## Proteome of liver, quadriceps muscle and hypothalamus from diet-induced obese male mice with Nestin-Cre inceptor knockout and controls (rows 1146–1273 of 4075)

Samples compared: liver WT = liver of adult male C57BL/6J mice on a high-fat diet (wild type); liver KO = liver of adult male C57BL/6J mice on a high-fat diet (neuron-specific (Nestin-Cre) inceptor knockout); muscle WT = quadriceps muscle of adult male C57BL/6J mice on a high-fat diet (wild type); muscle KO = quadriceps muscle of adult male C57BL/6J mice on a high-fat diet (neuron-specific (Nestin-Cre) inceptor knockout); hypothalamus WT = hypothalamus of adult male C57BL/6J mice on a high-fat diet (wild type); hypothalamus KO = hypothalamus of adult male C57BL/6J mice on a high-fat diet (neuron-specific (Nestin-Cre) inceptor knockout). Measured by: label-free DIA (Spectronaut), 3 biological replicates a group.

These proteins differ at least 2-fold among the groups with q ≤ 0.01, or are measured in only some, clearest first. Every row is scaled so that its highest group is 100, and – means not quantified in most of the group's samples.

| symbol | liver WT | liver KO | muscle WT | muscle KO | hypothalamus WT | hypothalamus KO |
| --- | --- | --- | --- | --- | --- | --- |
| Gm4952 | 100 | 50 | – | – | 4 | 16 |
| Man2b2 | 100 | 90 | 6 | – | 28 | 28 |
| Nrbp2 | 10 | 14 | – | 100 | 51 | 49 |
| Slc9a7 | 9 | 13 | 18 | 19 | 100 | 90 |
| Prepl | 5 | 3 | – | – | 99 | 100 |
| Orm1 | 81 | 94 | 91 | 100 | 14 | 8 |
| Npdc1 | 2 | – | – | – | 88 | 100 |
| Pdha1 | 18 | 14 | 91 | 100 | 55 | 52 |
| Epb41l2 | 14 | 13 | 29 | 26 | 91 | 100 |
| Capn3 | – | 3 | 71 | 100 | – | – |
| Braf | 13 | 6 | – | – | 92 | 100 |
| Hacd3 | 72 | 100 | 12 | 14 | 55 | 56 |
| Smox | – | – | 100 | 71 | 8 | 6 |
| Cd151 | 18 | 16 | 79 | 100 | 17 | 14 |
| Bcan | – | 3 | – | – | 84 | 100 |
| Camsap3 | 12 | 14 | – | – | 100 | 99 |
| Tuba3a | 11 | 10 | 3 | 3 | 100 | 96 |
| Skp1 | 19 | 13 | 16 | 16 | 100 | 97 |
| Tln2 | 16 | 18 | 45 | 48 | 95 | 100 |
| Gnl1 | 13 | 18 | 17 | 14 | 100 | 98 |
| Rab1a | 29 | 19 | 12 | 13 | 91 | 100 |
| Jpt1 | 4 | 13 | 75 | 57 | 81 | 100 |
| Ppib | 95 | 100 | 38 | 34 | 14 | 15 |
| Nt5c3a | 20 | 13 | 94 | 100 | 26 | 27 |
| Fn3k | 15 | 20 | 100 | 96 | 32 | 30 |
| Adap2 | 3 | 3 | – | – | 100 | 85 |
| Pex12 | 12 | 12 | 100 | – | 3 | 3 |
| 2410002F23Rik | – | 5 | – | – | 100 | 98 |
| App | 6 | 6 | 11 | 15 | 100 | 100 |
| Myo1b | 94 | 100 | 22 | 19 | 16 | 15 |
| Sdf2l1 | 31 | 100 | 11 | 3 | 19 | 11 |
| Sec23b | 100 | 89 | 20 | 18 | 20 | 20 |
| Oma1 | 48 | 46 | 51 | 100 | 11 | 6 |
| Specc1 | – | 3 | – | – | 98 | 100 |
| Chac2 | 94 | 100 | 92 | 97 | 21 | 15 |
| Ppp2r5e | 15 | 16 | 29 | 27 | 95 | 100 |
| Tcea1 | 33 | 19 | 7 | – | 90 | 100 |
| Mapkapk3 | 5 | 3 | 87 | 100 | – | – |
| Pex3 | 95 | 100 | – | – | 10 | 14 |
| Ibtk | 55 | 100 | 22 | 28 | 7 | 6 |
| Blvrb | 100 | 88 | 20 | 11 | 12 | 10 |
| Dnajb2 | 18 | 20 | 38 | 35 | 97 | 100 |
| Slc25a4 | 2 | 8 | 87 | 100 | 20 | 23 |
| Tbl2 | 64 | 100 | 38 | 28 | 8 | 9 |
| Uqcc1 | 5 | 7 | 75 | 56 | 100 | 100 |
| Rps16 | 100 | 97 | 45 | 52 | 21 | 21 |
| Arhgap10 | 4 | 3 | 26 | 33 | 78 | 100 |
| Akap9 | 26 | 25 | 78 | 100 | 15 | 14 |
| Slc25a10 | 100 | 100 | 8 | – | 11 | 16 |
| Cyp46a1 | 8 | 5 | – | – | 95 | 100 |
| Nek7 | 15 | 14 | 100 | 91 | 18 | 19 |
| Sos2 | 12 | 7 | 58 | 100 | 77 | 53 |
| Uggt1 | 53 | 50 | 100 | 94 | 17 | 19 |
| Ndufa12 | 16 | 18 | 77 | 100 | 20 | 21 |
| Pcdhgc3 | 17 | 16 | – | – | 100 | 94 |
| Map4 | 20 | 18 | 100 | 95 | 68 | 64 |
| Pdk2 | 19 | 13 | 87 | 100 | 16 | 19 |
| Cryzl1 | 44 | 53 | 14 | 23 | 100 | 83 |
| Map7d1 | 11 | 10 | 43 | 46 | 100 | 94 |
| Vat1 | 14 | 15 | 11 | 11 | 100 | 85 |
| G6pdx | 23 | 16 | 11 | 18 | 92 | 100 |
| Dnaja1 | 81 | 100 | 12 | 15 | 81 | 83 |
| Rab31 | 6 | 6 | – | – | 96 | 100 |
| Deptor | 100 | 85 | 75 | 67 | 7 | 11 |
| Mlip | – | – | 71 | 100 | 9 | 5 |
| Gcat | 100 | 79 | 19 | 19 | 12 | 8 |
| Nit2 | 100 | 91 | 20 | 26 | 18 | 17 |
| Arpp19 | 15 | 32 | 100 | 89 | 7 | 15 |
| Mtm1 | 26 | 18 | 90 | 100 | 17 | 17 |
| Metap1 | 38 | 46 | 91 | 100 | 16 | 15 |
| Arf4 | 100 | 70 | 15 | 13 | 41 | 39 |
| Itpr2 | 76 | 100 | 6 | 7 | 31 | 37 |
| Acbd6 | 7 | 8 | – | 7 | 94 | 100 |
| Cd34 | 10 | 16 | 95 | 100 | 35 | 33 |
| Mapre1 | 18 | 15 | 12 | 9 | 90 | 100 |
| Khsrp | 62 | 49 | 18 | 17 | 100 | 99 |
| Dusp3 | 9 | 16 | 100 | 95 | 14 | 14 |
| Cth | 60 | 100 | – | – | 4 | 7 |
| Nefh | – | – | 3 | 4 | 96 | 100 |
| Vbp1 | 14 | 14 | 34 | 40 | 97 | 100 |
| Dtd1 | 10 | 8 | – | 87 | 95 | 100 |
| Gltp | 5 | 12 | 11 | 10 | 100 | 88 |
| Eefsec | 100 | 94 | 20 | 17 | 18 | 17 |
| Cmbl | 62 | 71 | 73 | 100 | 15 | 10 |
| Surf4 | 88 | 75 | 79 | 100 | 15 | 17 |
| Avl9 | 8 | 11 | – | – | 100 | 87 |
| S1pr1 | 10 | 14 | 16 | 18 | 100 | 84 |
| Arl2 | 7 | – | – | 22 | 95 | 100 |
| Adgrl2 | 44 | 3 | – | – | 100 | 98 |
| Spty2d1 | 7 | 13 | – | – | 100 | 85 |
| Znf592 | 100 | 95 | 31 | 42 | 11 | 8 |
| Prkra | 80 | 68 | 18 | 18 | 100 | 91 |
| Aak1 | 9 | 12 | – | – | 99 | 100 |
| Fetub | 65 | 43 | 100 | 60 | 11 | 7 |
| Faf2 | 85 | 87 | 9 | 8 | 100 | 93 |
| Kgd4 | 16 | 15 | 100 | 97 | 20 | 19 |
| Cyp4f13 | 96 | 100 | 10 | 16 | 7 | 5 |
| Ezr | 33 | 32 | 14 | 11 | 100 | 91 |
| Enoph1 | 6 | 10 | 17 | 16 | 100 | 76 |
| Tpd52 | 23 | 19 | 18 | 21 | 100 | 100 |
| C2cd2l | 24 | 21 | 13 | 9 | 100 | 91 |
| Sdhd | 69 | 45 | 91 | 100 | 11 | 18 |
| Tnxb | 20 | 23 | 96 | 100 | 4 | 2 |
| Cct3 | 30 | 22 | 11 | 14 | 96 | 100 |
| Sec23a | 100 | 86 | 26 | 20 | 22 | 21 |
| Abcb4 | 94 | 100 | 26 | 24 | 12 | 12 |
| Camk1d | 5 | 6 | – | – | 100 | 99 |
| Col6a5 | 7 | 12 | 45 | 100 | 13 | 13 |
| Usp5 | 16 | 14 | 20 | 21 | 93 | 100 |
| Vdac3 | 20 | 17 | 100 | 99 | 83 | 84 |
| Ktn1 | 19 | 15 | 89 | 100 | 63 | 67 |
| Dnm1l | 20 | 23 | 79 | 70 | 100 | 99 |
| Ppp2r1a | 21 | 19 | 75 | 71 | 89 | 100 |
| Sil1 | 18 | 35 | 64 | 100 | 10 | 8 |
| Hspa4 | 20 | 16 | 15 | 15 | 98 | 100 |
| Nenf | 8 | 8 | 100 | 69 | 55 | 54 |
| Tmt1b | 100 | 74 | 8 | 3 | – | – |
| Hddc3 | – | 5 | – | – | 100 | 94 |
| Borcs5 | 18 | 16 | 62 | 53 | 100 | 86 |
| Arsa | 51 | 92 | 18 | 14 | 89 | 100 |
| Coro1c | 22 | 17 | 7 | 12 | 100 | 94 |
| Pfas | 33 | 50 | 16 | 15 | 100 | 98 |
| Mfn1 | 46 | 47 | 97 | 100 | 15 | 16 |
| Rab11fip5 | – | 6 | 22 | 18 | 95 | 100 |
| Lancl1 | 14 | 9 | 34 | 39 | 87 | 100 |
| Mavs | 82 | 100 | 49 | 28 | 12 | 13 |
| Slc25a11 | 16 | 16 | 97 | 100 | 29 | 31 |
| Apoh | 100 | 76 | 76 | 87 | 20 | 12 |